**Proteome of primary mouse myoblasts treated with ERK1/2 and p38 inhibitors, alone or combined (rows 1–97 of 391)**

Primary myoblasts were isolated from mouse gastrocnemius muscle, expanded on Matrigel, and treated for 24 h with vehicle (DMSO), the ERK1/2 inhibitor SCH772984, the p38 MAPK inhibitor BIRB 796, or both inhibitors together. Blocking ERK1/2 drives these cells to exit the cell cycle and differentiate rapidly into fusion-competent myocytes, whereas p38 inhibition keeps them proliferating. Cells given both inhibitors differentiate but fail to fuse into myotubes, which separates terminal differentiation from fusion.

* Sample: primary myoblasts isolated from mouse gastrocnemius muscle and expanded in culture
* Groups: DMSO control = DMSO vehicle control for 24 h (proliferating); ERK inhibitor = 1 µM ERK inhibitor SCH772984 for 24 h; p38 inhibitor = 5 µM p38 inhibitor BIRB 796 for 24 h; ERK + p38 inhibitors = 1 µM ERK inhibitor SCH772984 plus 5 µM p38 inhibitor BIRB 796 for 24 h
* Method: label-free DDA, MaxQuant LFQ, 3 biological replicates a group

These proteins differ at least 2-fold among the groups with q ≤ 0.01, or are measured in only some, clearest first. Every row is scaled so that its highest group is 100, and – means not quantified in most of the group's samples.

Hrc (Histidine rich calcium binding protein) [G5E8J6]: DMSO control = 5, ERK inhibitor = 100, p38 inhibitor = <1, ERK + p38 inhibitors = 34; Klhl31 (Kelch-like protein 31) [Q8BWA5]: DMSO control = 2, ERK inhibitor = 100, p38 inhibitor = <1, ERK + p38 inhibitors = 21; 1110002E22Rik (Uncharacterized protein C4orf54 homolog) [E0CYV9]: DMSO control = <1, ERK inhibitor = 62, p38 inhibitor = <1, ERK + p38 inhibitors = 100; Tor3a (Torsin-3A) [Q9ER38]: DMSO control = 2, ERK inhibitor = 100, p38 inhibitor = 1, ERK + p38 inhibitors = 64; Cspg4 (Chondroitin sulfate proteoglycan 4) [Q8VHY0]: DMSO control = 5, ERK inhibitor = 68, p38 inhibitor = 4, ERK + p38 inhibitors = 100; Dysf (Dysferlin) [Q9ESD7]: DMSO control = 4, ERK inhibitor = 100, p38 inhibitor = 2, ERK + p38 inhibitors = 50; Ablim1 (Actin-binding LIM protein 1) [Q8K4G5]: DMSO control = 1, ERK inhibitor = 100, p38 inhibitor = –, ERK + p38 inhibitors = 3; Capn6 (Calpain-6) [O35646]: DMSO control = 4, ERK inhibitor = 66, p38 inhibitor = <1, ERK + p38 inhibitors = 100.
C1qtnf3 (Complement C1q tumor necrosis factor-related protein 3) [Q9ES30]: DMSO control = 2, ERK inhibitor = 100, p38 inhibitor = –, ERK + p38 inhibitors = 28; Pdlim3 (PDZ and LIM domain protein 3) [O70209]: DMSO control = 8, ERK inhibitor = 44, p38 inhibitor = 2, ERK + p38 inhibitors = 100; Mki67 (Proliferation marker protein Ki-67) [E9PVX6]: DMSO control = 66, ERK inhibitor = 1, p38 inhibitor = 100, ERK + p38 inhibitors = 2; Mcam (Cell surface glycoprotein MUC18) [Q8R2Y2]: DMSO control = 3, ERK inhibitor = 6, p38 inhibitor = 17, ERK + p38 inhibitors = 100; Lmod3 (Leiomodin-3) [E9QA62]: DMSO control = –, ERK inhibitor = 100, p38 inhibitor = 2, ERK + p38 inhibitors = 29; Ptgis (Prostacyclin synthase) [O35074]: DMSO control = 14, ERK inhibitor = 100, p38 inhibitor = 4, ERK + p38 inhibitors = 34; Ryr1 (Ryanodine receptor 1) [E9PZQ0]: DMSO control = 1, ERK inhibitor = 100, p38 inhibitor = 1, ERK + p38 inhibitors = 17; Ephb2 (Ephrin type-B receptor 2) [P54763]: DMSO control = 4, ERK inhibitor = 100, p38 inhibitor = 7, ERK + p38 inhibitors = 67.
Cacng1 (Voltage-dependent calcium channel gamma-1 subunit) [O70578]: DMSO control = 5, ERK inhibitor = 100, p38 inhibitor = 3, ERK + p38 inhibitors = 20; Uhrf1 (E3 ubiquitin-protein ligase UHRF1) [Q8VDF2]: DMSO control = 22, ERK inhibitor = 3, p38 inhibitor = 100, ERK + p38 inhibitors = 2; Unc45b (Protein unc-45 homolog B) [Q8CGY6]: DMSO control = 10, ERK inhibitor = 100, p38 inhibitor = 2, ERK + p38 inhibitors = 24; Tmod1 (Tropomodulin-1) [P49813]: DMSO control = 3, ERK inhibitor = 100, p38 inhibitor = 8, ERK + p38 inhibitors = 84; Myom3 (Myomesin-3) [A2ABU4]: DMSO control = 2, ERK inhibitor = 100, p38 inhibitor = 1, ERK + p38 inhibitors = 5; Sntb1 (Beta-1-syntrophin) [Q99L88]: DMSO control = 2, ERK inhibitor = 100, p38 inhibitor = –, ERK + p38 inhibitors = 74; Alcam (CD166 antigen) [Q61490]: DMSO control = 96, ERK inhibitor = 6, p38 inhibitor = 100, ERK + p38 inhibitors = 11; Smyd1 (Histone-lysine N-methyltransferase Smyd1) [P97443]: DMSO control = 9, ERK inhibitor = 100, p38 inhibitor = 2, ERK + p38 inhibitors = 89.
Ldb3 (LIM domain-binding protein 3) [Q9JKS4]: DMSO control = 4, ERK inhibitor = 87, p38 inhibitor = 4, ERK + p38 inhibitors = 100; Coq8a (Atypical kinase COQ8A, mitochondrial) [Q60936]: DMSO control = 3, ERK inhibitor = 100, p38 inhibitor = –, ERK + p38 inhibitors = 18; Synpo2l (Synaptopodin 2-like protein) [Q8BWB1]: DMSO control = 10, ERK inhibitor = 100, p38 inhibitor = 4, ERK + p38 inhibitors = 46; Klhl40 (Kelch-like protein 40) [Q9D783]: DMSO control = 3, ERK inhibitor = 100, p38 inhibitor = 2, ERK + p38 inhibitors = 77; Srl (Sarcalumenin) [Q7TQ48]: DMSO control = 10, ERK inhibitor = 100, p38 inhibitor = 5, ERK + p38 inhibitors = 25; Klhl41 (Kelch-like protein 41) [A2AUC9]: DMSO control = 7, ERK inhibitor = 100, p38 inhibitor = 5, ERK + p38 inhibitors = 47; Akap6 (A-kinase anchor protein 6) [E9Q9K8]: DMSO control = –, ERK inhibitor = 100, p38 inhibitor = 3, ERK + p38 inhibitors = 22; Synpo2 (Synaptopodin-2) [Q91YE8]: DMSO control = 7, ERK inhibitor = 100, p38 inhibitor = 5, ERK + p38 inhibitors = 80.
Actn3 (Alpha-actinin-3) [O88990]: DMSO control = 10, ERK inhibitor = 100, p38 inhibitor = 7, ERK + p38 inhibitors = 59; Atp2a3 (Sarcoplasmic/endoplasmic reticulum calcium ATPase 3) [Q64518]: DMSO control = 12, ERK inhibitor = 100, p38 inhibitor = 4, ERK + p38 inhibitors = 21; Xirp2 (Xin actin-binding repeat-containing protein 2) [Q4U4S6]: DMSO control = 4, ERK inhibitor = 24, p38 inhibitor = 5, ERK + p38 inhibitors = 100; Actn2 (Alpha-actinin-2) [Q9JI91]: DMSO control = 9, ERK inhibitor = 100, p38 inhibitor = 6, ERK + p38 inhibitors = 26; Them6 (Protein THEM6) [Q80ZW2]: DMSO control = 9, ERK inhibitor = 28, p38 inhibitor = 21, ERK + p38 inhibitors = 100; Sgcg (Gamma-sarcoglycan) [P82348]: DMSO control = 8, ERK inhibitor = 100, p38 inhibitor = –, ERK + p38 inhibitors = 39; Ncam1 (Neural cell adhesion molecule 1) [P13595]: DMSO control = 20, ERK inhibitor = 100, p38 inhibitor = 18, ERK + p38 inhibitors = 64; Cdc42bpa (Serine/threonine-protein kinase MRCK alpha) [Q3UU96]: DMSO control = 15, ERK inhibitor = 100, p38 inhibitor = 5, ERK + p38 inhibitors = 72.
Neb (Nebulin) [A0A571BF58]: DMSO control = 9, ERK inhibitor = 100, p38 inhibitor = 3, ERK + p38 inhibitors = 25; Enah (Protein enabled homolog) [Q03173]: DMSO control = 4, ERK inhibitor = 39, p38 inhibitor = 5, ERK + p38 inhibitors = 100; Ttn (Titin) [A2ASS6]: DMSO control = 14, ERK inhibitor = 100, p38 inhibitor = 8, ERK + p38 inhibitors = 57; Tagln (Transgelin) [P37804]: DMSO control = 8, ERK inhibitor = 21, p38 inhibitor = 11, ERK + p38 inhibitors = 100; Atp2a1 (Sarcoplasmic/endoplasmic reticulum calcium ATPase 1) [Q8R429]: DMSO control = 14, ERK inhibitor = 100, p38 inhibitor = 5, ERK + p38 inhibitors = 22; Hspb7 (Heat shock protein beta-7) [P35385]: DMSO control = 7, ERK inhibitor = 41, p38 inhibitor = –, ERK + p38 inhibitors = 100; Cavin4 (Caveolae-associated protein 4) [A2AMM0]: DMSO control = 12, ERK inhibitor = 100, p38 inhibitor = 5, ERK + p38 inhibitors = 60; Xirp1 (Xin actin-binding repeat-containing protein 1) [O70373]: DMSO control = 14, ERK inhibitor = 100, p38 inhibitor = 10, ERK + p38 inhibitors = 64.
Coro6 (Coronin-6) [Q920M5]: DMSO control = 13, ERK inhibitor = 100, p38 inhibitor = 8, ERK + p38 inhibitors = 48; Atp2b4 (Plasma membrane calcium-transporting ATPase 4) [Q6Q477]: DMSO control = 12, ERK inhibitor = 100, p38 inhibitor = 12, ERK + p38 inhibitors = 83; Sun1 (SUN domain-containing protein 1) [Q9D666]: DMSO control = 27, ERK inhibitor = 100, p38 inhibitor = 20, ERK + p38 inhibitors = 68; Steap2 (Metalloreductase STEAP2) [Q8BWB6]: DMSO control = 57, ERK inhibitor = 10, p38 inhibitor = 100, ERK + p38 inhibitors = 13; St8sia2 (Alpha-2,8-sialyltransferase 8B) [O35696]: DMSO control = 6, ERK inhibitor = 100, p38 inhibitor = 9, ERK + p38 inhibitors = 50; Tnnt2 (Troponin T, cardiac muscle) [P50752]: DMSO control = 11, ERK inhibitor = 100, p38 inhibitor = 7, ERK + p38 inhibitors = 25; Htra3 (Serine protease HTRA3) [Q9D236]: DMSO control = –, ERK inhibitor = 13, p38 inhibitor = –, ERK + p38 inhibitors = 100; Cgref1 (Cell growth regulator with EF hand domain protein 1) [Q8R1U2]: DMSO control = 14, ERK inhibitor = 100, p38 inhibitor = 21, ERK + p38 inhibitors = 52.
Tubb3 (Tubulin beta-3 chain) [Q9ERD7]: DMSO control = 6, ERK inhibitor = 31, p38 inhibitor = 10, ERK + p38 inhibitors = 100; Add1 (Alpha-adducin) [Q9QYC0]: DMSO control = 4, ERK inhibitor = 11, p38 inhibitor = 15, ERK + p38 inhibitors = 100; Acta1 (Actin, alpha skeletal muscle) [P68134]: DMSO control = 12, ERK inhibitor = 100, p38 inhibitor = 7, ERK + p38 inhibitors = 64; Mest (Mesoderm-specific transcript protein) [Q07646]: DMSO control = 100, ERK inhibitor = 13, p38 inhibitor = 36, ERK + p38 inhibitors = 5; Baz1a (Bromodomain adjacent to zinc finger domain protein 1A) [O88379]: DMSO control = 92, ERK inhibitor = 31, p38 inhibitor = 100, ERK + p38 inhibitors = 9; Pacsin3 (Protein kinase C and casein kinase II substrate protein 3) [Q99JB8]: DMSO control = 15, ERK inhibitor = 100, p38 inhibitor = 12, ERK + p38 inhibitors = 100; Dpep1 (Dipeptidase 1) [P31428]: DMSO control = 18, ERK inhibitor = 100, p38 inhibitor = 8, ERK + p38 inhibitors = 33; Tns3 (Tensin-3) [Q5SSZ5]: DMSO control = 71, ERK inhibitor = 6, p38 inhibitor = 100, ERK + p38 inhibitors = 18.
Septin5 (Septin-5) [Q9Z2Q6]: DMSO control = 12, ERK inhibitor = 47, p38 inhibitor = 17, ERK + p38 inhibitors = 100; Tpbg (Trophoblast glycoprotein) [Q9Z0L0]: DMSO control = 100, ERK inhibitor = 7, p38 inhibitor = 89, ERK + p38 inhibitors = 16; Fdft1 (Squalene synthase) [P53798]: DMSO control = 22, ERK inhibitor = 61, p38 inhibitor = 10, ERK + p38 inhibitors = 100; Lox (Protein-lysine 6-oxidase) [P28301]: DMSO control = 8, ERK inhibitor = 61, p38 inhibitor = –, ERK + p38 inhibitors = 100; Mymx (Protein myomixer) [Q2Q5T5]: DMSO control = 8, ERK inhibitor = 100, p38 inhibitor = –, ERK + p38 inhibitors = –; Tnni1 (Troponin I, slow skeletal muscle) [Q9WUZ5]: DMSO control = 10, ERK inhibitor = 100, p38 inhibitor = 8, ERK + p38 inhibitors = 35; Myl4 (Myosin light chain 4) [P09541]: DMSO control = 9, ERK inhibitor = 100, p38 inhibitor = 7, ERK + p38 inhibitors = 19; Ncapd2 (Condensin complex subunit 1) [Q8K2Z4]: DMSO control = 100, ERK inhibitor = 12, p38 inhibitor = 79, ERK + p38 inhibitors = 28.
Eppk1 (Epiplakin) [Q8R0W0]: DMSO control = 13, ERK inhibitor = 73, p38 inhibitor = 19, ERK + p38 inhibitors = 100; Rbm38/Rbm24 (RNA-binding protein 38) [Q62176]: DMSO control = 34, ERK inhibitor = 65, p38 inhibitor = 15, ERK + p38 inhibitors = 100; Kpna2 (Importin subunit alpha-1) [P52293]: DMSO control = 71, ERK inhibitor = 25, p38 inhibitor = 100, ERK + p38 inhibitors = 23; Actc1 (Actin, alpha cardiac muscle 1) [P68033]: DMSO control = 16, ERK inhibitor = 100, p38 inhibitor = 9, ERK + p38 inhibitors = 60; Lima1 (LIM domain and actin-binding protein 1) [Q9ERG0]: DMSO control = 26, ERK inhibitor = 100, p38 inhibitor = 30, ERK + p38 inhibitors = 83; Trim55 (Tripartite motif-containing 55) [G3X8Y1]: DMSO control = 15, ERK inhibitor = 100, p38 inhibitor = 8, ERK + p38 inhibitors = 34; Top2a (DNA topoisomerase 2-alpha) [Q01320]: DMSO control = 60, ERK inhibitor = 15, p38 inhibitor = 100, ERK + p38 inhibitors = 11; Myl6b (Myosin light chain 6B) [Q8CI43]: DMSO control = 13, ERK inhibitor = 100, p38 inhibitor = 11, ERK + p38 inhibitors = 29.
Igf2 (Insulin-like growth factor 2) [P09535]: DMSO control = 17, ERK inhibitor = 100, p38 inhibitor = 10, ERK + p38 inhibitors = 49; Lmo7 (LIM domain only 7) [E9PYF4]: DMSO control = 13, ERK inhibitor = 100, p38 inhibitor = 9, ERK + p38 inhibitors = 18; Tnnc1 (Troponin C, slow skeletal and cardiac muscles) [P19123]: DMSO control = 13, ERK inhibitor = 100, p38 inhibitor = 9, ERK + p38 inhibitors = 42; Ablim3 (Actin-binding LIM protein 3) [Q69ZX8]: DMSO control = –, ERK inhibitor = 100, p38 inhibitor = –, ERK + p38 inhibitors = 8; Smc4 (Structural maintenance of chromosomes protein 4) [Q8CG47]: DMSO control = 89, ERK inhibitor = 9, p38 inhibitor = 100, ERK + p38 inhibitors = 29; Stbd1 (Starch-binding domain-containing protein 1) [Q8C7E7]: DMSO control = 18, ERK inhibitor = 100, p38 inhibitor = 23, ERK + p38 inhibitors = 95; Mvd (Diphosphomevalonate decarboxylase) [Q99JF5]: DMSO control = 8, ERK inhibitor = 24, p38 inhibitor = 18, ERK + p38 inhibitors = 100; Fstl1 (Follistatin-related protein 1) [Q62356]: DMSO control = –, ERK inhibitor = 22, p38 inhibitor = 9, ERK + p38 inhibitors = 100.
Tpm2 (Tropomyosin beta chain) [P58774]: DMSO control = 15, ERK inhibitor = 100, p38 inhibitor = 13, ERK + p38 inhibitors = 45; Tmem38b (Trimeric intracellular cation channel type B) [Q9DAV9]: DMSO control = 11, ERK inhibitor = 100, p38 inhibitor = –, ERK + p38 inhibitors = 19; Angptl2 (Angiopoietin-related protein 2) [Q9R045]: DMSO control = 16, ERK inhibitor = 36, p38 inhibitor = 24, ERK + p38 inhibitors = 100; Sin3a (Paired amphipathic helix protein Sin3a) [Q60520]: DMSO control = 100, ERK inhibitor = 17, p38 inhibitor = 57, ERK + p38 inhibitors = 12; Hspb1 (Heat shock protein beta-1) [P14602]: DMSO control = 9, ERK inhibitor = 27, p38 inhibitor = 9, ERK + p38 inhibitors = 100; Dlgap4 (Disks large-associated protein 4) [B1AZP2]: DMSO control = 14, ERK inhibitor = 100, p38 inhibitor = 12, ERK + p38 inhibitors = 62; Syne1 (Nesprin-1) [Q6ZWR6]: DMSO control = 23, ERK inhibitor = 100, p38 inhibitor = 16, ERK + p38 inhibitors = 58; Zc3h11a (Zinc finger CCCH domain-containing protein 11A) [Q6NZF1]: DMSO control = 100, ERK inhibitor = 39, p38 inhibitor = 80, ERK + p38 inhibitors = 10.
Tnnt3 (Troponin T, fast skeletal muscle) [Q9QZ47]: DMSO control = 10, ERK inhibitor = 100, p38 inhibitor = 11, ERK + p38 inhibitors = 44.

Sarcomeric and excitation–contraction proteins such as Klhl31, Lmod3, Myom3, Ryr1, Cacng1 and Unc45b are highest under ERK inhibition alone and generally lower with co-inhibition, in line with p38 being needed for progression toward fusion and maturation. Proliferation proteins Mki67 and Uhrf1 are highest with p38 inhibition and nearly lost once ERK1/2 is blocked, consistent with cell-cycle exit. Primary muscle cultures can carry some non-myogenic cells, so surface proteins such as Mcam and Cspg4 may partly reflect other cell types.